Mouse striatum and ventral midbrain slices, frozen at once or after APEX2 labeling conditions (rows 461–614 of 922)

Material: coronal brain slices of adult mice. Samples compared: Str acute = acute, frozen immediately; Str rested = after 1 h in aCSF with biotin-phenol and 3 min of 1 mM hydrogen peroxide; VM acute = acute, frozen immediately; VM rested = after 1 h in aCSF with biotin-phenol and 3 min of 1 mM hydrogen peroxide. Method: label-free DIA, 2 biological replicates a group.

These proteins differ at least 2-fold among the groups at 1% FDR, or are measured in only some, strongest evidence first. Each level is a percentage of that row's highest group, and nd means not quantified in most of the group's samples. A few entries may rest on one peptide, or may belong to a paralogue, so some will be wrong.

Phyhip (Phytanoyl-CoA hydroxylase-interacting protein) [Q8K0S0]: Str acute = 100, Str rested = 88, VM acute = 40, VM rested = 42; Iglon5 (IgLON family member 5) [Q8HW98]: Str acute = 42, Str rested = 45, VM acute = 88, VM rested = 100; Baiap2 (BAR/IMD domain-containing adapter protein 2) [Q8BKX1]: Str acute = 100, Str rested = 92, VM acute = 42, VM rested = 59; Aldh3b1 (Aldehyde dehydrogenase family 3 member B1) [Q80VQ0]: Str acute = 42, Str rested = 50, VM acute = 81, VM rested = 100; Habp4 (Intracellular hyaluronan-binding protein 4) [Q9JKS5]: Str acute = 55, Str rested = 43, VM acute = 100, VM rested = 75; Camk2b (Calcium/calmodulin-dependent protein kinase type II subunit beta) [P28652]: Str acute = 98, Str rested = 100, VM acute = 45, VM rested = 45; Camk4 (Calcium/calmodulin-dependent protein kinase type IV) [P08414]: Str acute = 100, Str rested = 88, VM acute = 43, VM rested = 40; Ndrg1 (Protein NDRG1) [Q62433]: Str acute = 43, Str rested = 42, VM acute = 100, VM rested = 91; Rin1 (Ras and Rab interactor 1) [Q921Q7]: Str acute = 98, Str rested = 100, VM acute = 41, VM rested = 45; Aif1l (Allograft inflammatory factor 1-like) [Q9EQX4]: Str acute = 40, Str rested = 48, VM acute = 91, VM rested = 100; Jakmip1 (Janus kinase and microtubule-interacting protein 1) [Q8BVL9]: Str acute = 100, Str rested = 95, VM acute = 48, VM rested = 42; Fbxo41 (F-box only protein 41) [Q6NS60]: Str acute = 100, Str rested = 90, VM acute = 54, VM rested = 42; Gng7 (Guanine nucleotide-binding protein G(I)/G(S)/G(O) subunit gamma-7) [Q61016]: Str acute = 83, Str rested = 100, VM acute = 34, VM rested = 62; Apoe (Apolipoprotein E) [P08226]: Str acute = 82, Str rested = 39, VM acute = 100, VM rested = 49; Lgals1 (Galectin-1) [P16045]: Str acute = 39, Str rested = 38, VM acute = 100, VM rested = 94; Kcna1 (Potassium voltage-gated channel subfamily A member 1) [P16388]: Str acute = 40, Str rested = 47, VM acute = 95, VM rested = 100; Sardh (Sarcosine dehydrogenase, mitochondrial) [Q99LB7]: Str acute = 42, Str rested = 47, VM acute = 85, VM rested = 100; Matn4 (Matrilin-4) [O89029]: Str acute = 77, Str rested = 100, VM acute = 34, VM rested = 42; Wipf3 (WAS/WASL-interacting protein family member 3) [P0C7L0]: Str acute = 100, Str rested = 92, VM acute = 35, VM rested = 33; Lhfpl3 (LHFPL tetraspan subfamily member 3 protein) [Q9CTN8]: Str acute = 30, Str rested = 26, VM acute = 100, VM rested = 72; Anxa4 (Annexin A4) [P97429]: Str acute = 40, Str rested = 40, VM acute = 77, VM rested = 100; Cdk5r1 (Cyclin-dependent kinase 5 activator 1) [P61809]: Str acute = 100, Str rested = 70, VM acute = 29, VM rested = 38; Camk2d (Calcium/calmodulin-dependent protein kinase type II subunit delta) [Q6PHZ2]: Str acute = 96, Str rested = 100, VM acute = 42, VM rested = 42; Aplp1 (Amyloid beta precursor like protein 1) [Q03157]: Str acute = 100, Str rested = 43, VM acute = 98, VM rested = 64; Ublcp1 (Ubiquitin-like domain-containing CTD phosphatase 1) [Q8BGR9]: Str acute = 49, Str rested = 37, VM acute = 100, VM rested = 83; Wasf1 (Actin-binding protein WASF1) [Q8R5H6]: Str acute = 100, Str rested = 92, VM acute = 46, VM rested = 40; Brinp2 (BMP/retinoic acid-inducible neural-specific protein 2) [Q6DFY8]: Str acute = 74, Str rested = 100, VM acute = 44, VM rested = 38; Fah (Fumarylacetoacetase) [P35505]: Str acute = 34, Str rested = 43, VM acute = 61, VM rested = 100.
Ephx2 (Bifunctional epoxide hydrolase 2) [P34914]: Str acute = 100, Str rested = 97, VM acute = 47, VM rested = 50; Mrtfb (Myocardin-related transcription factor B) [P59759]: Str acute = 100, Str rested = 76, VM acute = 39, VM rested = 35; Jph4 (Junctophilin-4) [Q80WT0]: Str acute = 100, Str rested = 82, VM acute = 59, VM rested = 42; Lamb2 (Laminin subunit beta-2) [Q61292]: Str acute = 42, Str rested = 37, VM acute = 78, VM rested = 100; Cers2 (Ceramide synthase 2) [Q924Z4]: Str acute = 41, Str rested = 51, VM acute = 86, VM rested = 100; Hsdl2 (Hydroxysteroid dehydrogenase-like protein 2) [Q2TPA8]: Str acute = 46, Str rested = 50, VM acute = 96, VM rested = 100; Stx4 (Syntaxin-4) [P70452]: Str acute = 44, Str rested = 43, VM acute = 81, VM rested = 100; Gkap1 (G kinase-anchoring protein 1) [Q9JMB0]: Str acute = 41, Str rested = 26, VM acute = 100, VM rested = 51; Sash1 (SAM and SH3 domain-containing protein 1) [P59808]: Str acute = 43, Str rested = 35, VM acute = 99, VM rested = 100; Dlg3 (Disks large homolog 3) [P70175]: Str acute = 100, Str rested = 88, VM acute = 43, VM rested = 43; Strn4 (Striatin-4) [P58404]: Str acute = 100, Str rested = 96, VM acute = 45, VM rested = 50; Limd2 (LIM domain-containing protein 2) [Q8BGB5]: Str acute = 100, Str rested = 79, VM acute = 48, VM rested = 41; Gna12 (Guanine nucleotide-binding protein subunit alpha-12) [P27600]: Str acute = 43, Str rested = 44, VM acute = 75, VM rested = 100; Kiaa1549 (UPF0606 protein KIAA1549) [Q68FD9]: Str acute = 100, Str rested = 98, VM acute = 44, VM rested = 40; Tapbp (Tapasin) [Q9R233]: Str acute = 28, Str rested = 33, VM acute = 78, VM rested = 100; Gabrb3 (Gamma-aminobutyric acid receptor subunit beta-3) [P63080]: Str acute = 99, Str rested = 100, VM acute = 44, VM rested = 42; Nat8l (N-acetylaspartate synthetase) [Q3UGX3]: Str acute = 45, Str rested = 46, VM acute = 100, VM rested = 100; Vamp3 (Vesicle-associated membrane protein 3) [P63024]: Str acute = 52, Str rested = 46, VM acute = 100, VM rested = 76; Frrs1l (DOMON domain-containing protein FRRS1L) [B1AXV0]: Str acute = 100, Str rested = 99, VM acute = 42, VM rested = 48; Cacng8 (Voltage-dependent calcium channel gamma-8 subunit) [Q8VHW2]: Str acute = 95, Str rested = 100, VM acute = 46, VM rested = 44; Luzp1 (Leucine zipper protein 1) [Q8R4U7]: Str acute = 47, Str rested = 42, VM acute = 100, VM rested = 84; Cox4i2 (Cytochrome c oxidase subunit 4 isoform 2, mitochondrial) [Q91W29]: Str acute = 100, Str rested = 99, VM acute = 43, VM rested = 46; Baiap3 (BAI1-associated protein 3) [Q80TT2]: Str acute = 45, Str rested = 53, VM acute = 93, VM rested = 100; Synpo2 (Synaptopodin-2) [Q91YE8]: Str acute = 100, Str rested = 66, VM acute = 30, VM rested = 25; Frmd8 (FERM domain-containing protein 8) [Q3UFK8]: Str acute = 40, Str rested = 37, VM acute = 93, VM rested = 100; Fhip1b (FHF complex subunit HOOK-interacting protein 1B) [Q3U2I3]: Str acute = 100, Str rested = 75, VM acute = 49, VM rested = 39; Rbmxl1 (RNA binding motif protein, X-linked-like-1) [Q91VM5]: Str acute = 100, Str rested = 90, VM acute = 37, VM rested = 55; Sypl1 (Synaptophysin-like protein 1) [O09117]: Str acute = 40, Str rested = 48, VM acute = 100, VM rested = 94.
Dpp7 (Dipeptidyl peptidase 2) [Q9ET22]: Str acute = 46, Str rested = 49, VM acute = 97, VM rested = 100; Cmtm5 (CKLF-like MARVEL transmembrane domain-containing protein 5) [Q9D6G9]: Str acute = 45, Str rested = 49, VM acute = 100, VM rested = 100; Shisa9 (Protein shisa-9) [Q9CZN4]: Str acute = 100, Str rested = 74, VM acute = 61, VM rested = 46; Tmem229a (Transmembrane protein 229A) [B9EJI9]: Str acute = 43, Str rested = 43, VM acute = 99, VM rested = 100; Lrba (Lipopolysaccharide-responsive and beige-like anchor protein) [Q9ESE1]: Str acute = 100, Str rested = 80, VM acute = 41, VM rested = 37; Sdsl (Serine dehydratase-like) [Q8R238]: Str acute = 42, Str rested = 48, VM acute = 100, VM rested = 92; Lonp2 (Lon protease homolog 2, peroxisomal) [Q9DBN5]: Str acute = 36, Str rested = 48, VM acute = 100, VM rested = 99; Ppp4r2 (Serine/threonine-protein phosphatase 4 regulatory subunit 2) [Q0VGB7]: Str acute = 100, Str rested = 49, VM acute = 60, VM rested = 28; Osbpl8 (Oxysterol-binding protein-related protein 8) [B9EJ86]: Str acute = 100, Str rested = 97, VM acute = 51, VM rested = 45; Coro7 (Coronin-7) [Q9D2V7]: Str acute = 100, Str rested = 94, VM acute = 38, VM rested = 44; Cast (Calpastatin) [P51125]: Str acute = 51, Str rested = 44, VM acute = 100, VM rested = 88; Clec12a (C-type lectin domain family 12 member A) [Q504P2]: Str acute = 39, Str rested = 48, VM acute = 96, VM rested = 100; Ephb6 (Ephrin type-B receptor 6) [O08644]: Str acute = 100, Str rested = 100, VM acute = 40, VM rested = 38; Prepl (Prolyl endopeptidase-like) [Q8C167]: Str acute = 49, Str rested = 42, VM acute = 100, VM rested = 79; Grik3 (Glutamate receptor ionotropic, kainate 3) [B1AS29]: Str acute = 100, Str rested = 99, VM acute = 37, VM rested = 41; Speg (Striated muscle-specific serine/threonine-protein kinase) [Q62407]: Str acute = 100, Str rested = 89, VM acute = 38, VM rested = 30; Plcb1 (1-phosphatidylinositol 4,5-bisphosphate phosphodiesterase beta-1) [Q9Z1B3]: Str acute = 100, Str rested = 95, VM acute = 46, VM rested = 47; Tjp2 (Tight junction protein 2) [Q9Z0U1]: Str acute = 45, Str rested = 52, VM acute = 88, VM rested = 100; Rida (2-iminobutanoate/2-iminopropanoate deaminase) [P52760]: Str acute = 48, Str rested = 54, VM acute = 92, VM rested = 100; Qdpr (Dihydropteridine reductase) [Q8BVI4]: Str acute = 43, Str rested = 48, VM acute = 91, VM rested = 100; Phospho1 (Phosphoethanolamine/phosphocholine phosphatase) [Q8R2H9]: Str acute = 48, Str rested = 44, VM acute = 96, VM rested = 100; Kcnab2 (Voltage-gated potassium channel subunit beta-2) [P62482]: Str acute = 43, Str rested = 50, VM acute = 80, VM rested = 100; Tpm2 (Tropomyosin beta chain) [P58774]: Str acute = 37, Str rested = 36, VM acute = 83, VM rested = 100; Frmd5 (FERM domain-containing protein 5) [Q6P5H6]: Str acute = 63, Str rested = 30, VM acute = 100, VM rested = 58; Reln (Reelin) [Q60841]: Str acute = 34, Str rested = 50, VM acute = 100, VM rested = 72; Itga7 (Integrin alpha-7) [Q61738]: Str acute = 35, Str rested = 40, VM acute = 90, VM rested = 100; Npc1 (NPC intracellular cholesterol transporter 1) [O35604]: Str acute = 47, Str rested = 51, VM acute = 87, VM rested = 100; Vldlr (Very low-density lipoprotein receptor) [P98156]: Str acute = 90, Str rested = 100, VM acute = 43, VM rested = 52.
Ppp1ca (Serine/threonine-protein phosphatase PP1-alpha catalytic subunit) [P62137]: Str acute = 100, Str rested = 94, VM acute = 47, VM rested = 49; Opalin (Opalin) [Q7M750]: Str acute = 50, Str rested = 46, VM acute = 100, VM rested = 86; Ptk2 (Focal adhesion kinase 1) [P34152]: Str acute = 100, Str rested = 97, VM acute = 46, VM rested = 50; Tiam2 (Rho guanine nucleotide exchange factor TIAM2) [Q6ZPF3]: Str acute = 100, Str rested = 60, VM acute = 30, VM rested = 29; Gpld1 (Phosphatidylinositol-glycan-specific phospholipase D) [O70362]: Str acute = 52, Str rested = 38, VM acute = 100, VM rested = 81; Ptn (Pleiotrophin) [P63089]: Str acute = 100, Str rested = 84, VM acute = 53, VM rested = 47; Ppm1l (Protein phosphatase 1L) [Q8BHN0]: Str acute = 32, Str rested = 34, VM acute = 100, VM rested = 85; Rcc2 (Protein RCC2) [Q8BK67]: Str acute = 100, Str rested = 79, VM acute = 53, VM rested = 45; Adcyap1 (Pituitary adenylate cyclase-activating polypeptide) [O70176]: Str acute = 40, Str rested = 43, VM acute = 100, VM rested = 76; Pbx1 (Pre-B-cell leukemia transcription factor 1) [P41778]: Str acute = 100, Str rested = 80, VM acute = 33, VM rested = 36; Ddx17 (Probable ATP-dependent RNA helicase DDX17) [Q501J6]: Str acute = 100, Str rested = 90, VM acute = 47, VM rested = 59; Sybu (Syntabulin) [Q8BHS8]: Str acute = 100, Str rested = 62, VM acute = 63, VM rested = 31; Nmral1 (NmrA-like family domain-containing protein 1) [Q8K2T1]: Str acute = 48, Str rested = 55, VM acute = 91, VM rested = 100; Ppp1r9b (Neurabin-2) [Q6R891]: Str acute = 100, Str rested = 96, VM acute = 45, VM rested = 42; Znf598 (E3 ubiquitin-protein ligase ZNF598) [Q80YR4]: Str acute = 100, Str rested = 59, VM acute = 93, VM rested = 32; Tst (Thiosulfate sulfurtransferase) [P52196]: Str acute = 48, Str rested = 51, VM acute = 91, VM rested = 100; Cpne9 (Copine-9) [Q1RLL3]: Str acute = 33, Str rested = 27, VM acute = 100, VM rested = 65; Asphd2 (Aspartate beta-hydroxylase domain-containing protein 2) [Q80VP9]: Str acute = 89, Str rested = 100, VM acute = 40, VM rested = 60; Sox10 (Transcription factor SOX-10) [Q04888]: Str acute = 38, Str rested = 36, VM acute = 98, VM rested = 100; Camkk2 (Calcium/calmodulin-dependent protein kinase kinase 2) [Q8C078]: Str acute = 100, Str rested = 88, VM acute = 47, VM rested = 37; Apex1 (DNA repair nuclease/redox regulator APEX1) [P28352]: Str acute = 100, Str rested = 82, VM acute = 39, VM rested = 39; Wfs1 (Wolframin) [P56695]: Str acute = 94, Str rested = 100, VM acute = 46, VM rested = 53; Slc4a8 (Electroneutral sodium bicarbonate exchanger 1) [Q8JZR6]: Str acute = 45, Str rested = 45, VM acute = 100, VM rested = 84; Micu3 (Calcium uptake protein 3, mitochondrial) [Q9CTY5]: Str acute = 99, Str rested = 100, VM acute = 49, VM rested = 54; Mrtfa (Myocardin-related transcription factor A) [Q8K4J6]: Str acute = 100, Str rested = 95, VM acute = 35, VM rested = 48; Tia1 (Cytotoxic granule associated RNA binding protein TIA1) [P52912]: Str acute = 100, Str rested = 76, VM acute = 46, VM rested = 41; S1pr5 (Sphingosine 1-phosphate receptor 5) [Q91X56]: Str acute = 46, Str rested = 34, VM acute = 100, VM rested = 82; Pex11b (Peroxisomal membrane protein 11B) [Q9Z210]: Str acute = 77, Str rested = 100, VM acute = 39, VM rested = 76.
Hpca (Neuron-specific calcium-binding protein hippocalcin) [P84075]: Str acute = 100, Str rested = 95, VM acute = 37, VM rested = 48; Cibar1 (CBY1-interacting BAR domain-containing protein 1) [Q8BP22]: Str acute = 76, Str rested = 40, VM acute = 100, VM rested = 42; Grm3 (Metabotropic glutamate receptor 3) [Q9QYS2]: Str acute = 93, Str rested = 100, VM acute = 42, VM rested = 49; Sun1 (SUN domain-containing protein 1) [Q9D666]: Str acute = 100, Str rested = 97, VM acute = 37, VM rested = 53; Senp3 (Sentrin-specific protease 3) [Q9EP97]: Str acute = 100, Str rested = 88, VM acute = 43, VM rested = 44; Cp (Ceruloplasmin) [Q61147]: Str acute = 41, Str rested = 44, VM acute = 93, VM rested = 100; Lynx1 (Ly-6/neurotoxin-like protein 1) [P0DP60]: Str acute = 46, Str rested = 53, VM acute = 79, VM rested = 100; Cavin1 (Caveolae-associated protein 1) [O54724]: Str acute = 40, Str rested = 50, VM acute = 87, VM rested = 100; Aldoc (Fructose-bisphosphate aldolase C) [P05063]: Str acute = 50, Str rested = 50, VM acute = 96, VM rested = 100; Podxl2 (Podocalyxin-like protein 2) [Q8CAE9]: Str acute = 46, Str rested = 46, VM acute = 100, VM rested = 86; Cadm4 (Cell adhesion molecule 4) [Q8R464]: Str acute = 46, Str rested = 52, VM acute = 97, VM rested = 100; Map7 (Ensconsin) [O88735]: Str acute = 100, Str rested = 68, VM acute = 57, VM rested = 39; Lrp1b (Low-density lipoprotein receptor-related protein 1B) [Q9JI18]: Str acute = 100, Str rested = 97, VM acute = 48, VM rested = 43; Ablim2 (Actin-binding LIM protein 2) [Q6KC51]: Str acute = 100, Str rested = 75, VM acute = 55, VM rested = 43; Snca (Alpha-synuclein) [O55042]: Str acute = 95, Str rested = 100, VM acute = 45, VM rested = 46; Cfl2 (Cofilin-2) [P45591]: Str acute = 47, Str rested = 47, VM acute = 100, VM rested = 92; Hcn4 (Potassium/sodium hyperpolarization-activated cyclic nucleotide-gated channel 4) [O70507]: Str acute = 38, Str rested = 40, VM acute = 100, VM rested = 99; Bsn (Protein bassoon) [O88737]: Str acute = 100, Str rested = 97, VM acute = 58, VM rested = 44; Sdc4 (Syndecan-4) [O35988]: Str acute = 100, Str rested = 56, VM acute = 86, VM rested = 40; Elfn2 (Protein phosphatase 1 regulatory subunit 29) [Q68FM6]: Str acute = 100, Str rested = 66, VM acute = 89, VM rested = 46; Lamc1 (Laminin subunit gamma-1) [P02468]: Str acute = 41, Str rested = 44, VM acute = 89, VM rested = 100; Dnajb6 (DnaJ homolog subfamily B member 6) [O54946]: Str acute = 100, Str rested = 100, VM acute = 49, VM rested = 52; Hnrnpll (Heterogeneous nuclear ribonucleoprotein L-like) [Q921F4]: Str acute = 100, Str rested = 84, VM acute = 51, VM rested = 44; Slc18a3 (Vesicular acetylcholine transporter) [O35304]: Str acute = 87, Str rested = 100, VM acute = 54, VM rested = 32; Smarca2 (SWI/SNF-related matrix-associated actin-dependent regulator of chromatin subfamily A member 2) [Q6DIC0]: Str acute = 100, Str rested = 86, VM acute = 51, VM rested = 45; Coro2b (Coronin-2B) [Q8BH44]: Str acute = 96, Str rested = 100, VM acute = 50, VM rested = 53; Mgll (Monoglyceride lipase) [O35678]: Str acute = 86, Str rested = 100, VM acute = 47, VM rested = 52; Dlg4 (Disks large homolog 4) [Q62108]: Str acute = 100, Str rested = 91, VM acute = 45, VM rested = 46.
Lipa (Lysosomal acid lipase/cholesteryl ester hydrolase) [Q9Z0M5]: Str acute = 44, Str rested = 42, VM acute = 96, VM rested = 100; Ccdc25 (Coiled-coil domain-containing protein 25) [Q78PG9]: Str acute = 47, Str rested = 39, VM acute = 100, VM rested = 66; Agfg1 (Arf-GAP domain and FG repeat-containing protein 1) [Q8K2K6]: Str acute = 100, Str rested = 88, VM acute = 45, VM rested = 59; Shd (SH2 domain-containing adapter protein D) [O88834]: Str acute = 51, Str rested = 43, VM acute = 100, VM rested = 63; Slc25a35 (Solute carrier family 25 member 35) [Q5SWT3]: Str acute = 88, Str rested = 100, VM acute = 31, VM rested = 31; Cldn5 (Claudin-5) [O54942]: Str acute = 43, Str rested = 45, VM acute = 100, VM rested = 80; Rbm14 (RNA-binding protein 14) [Q8C2Q3]: Str acute = 100, Str rested = 60, VM acute = 52, VM rested = 38; Ptpn5 (Tyrosine-protein phosphatase non-receptor type 5) [P54830]: Str acute = 100, Str rested = 85, VM acute = 41, VM rested = 47; Il33 (Interleukin-33) [Q8BVZ5]: Str acute = 36, Str rested = 43, VM acute = 97, VM rested = 100; Rbmx (RNA-binding motif protein, X chromosome) [Q9WV02]: Str acute = 100, Str rested = 96, VM acute = 50, VM rested = 44; Calb2 (Calretinin) [Q08331]: Str acute = 42, Str rested = 55, VM acute = 100, VM rested = 99; Nid1 (Nidogen-1) [P10493]: Str acute = 41, Str rested = 42, VM acute = 100, VM rested = 90; Gpc6 (Glypican-6) [Q9R087]: Str acute = 84, Str rested = 100, VM acute = 39, VM rested = 44; Slc32a1 (Vesicular inhibitory amino acid transporter) [O35633]: Str acute = 47, Str rested = 52, VM acute = 100, VM rested = 93.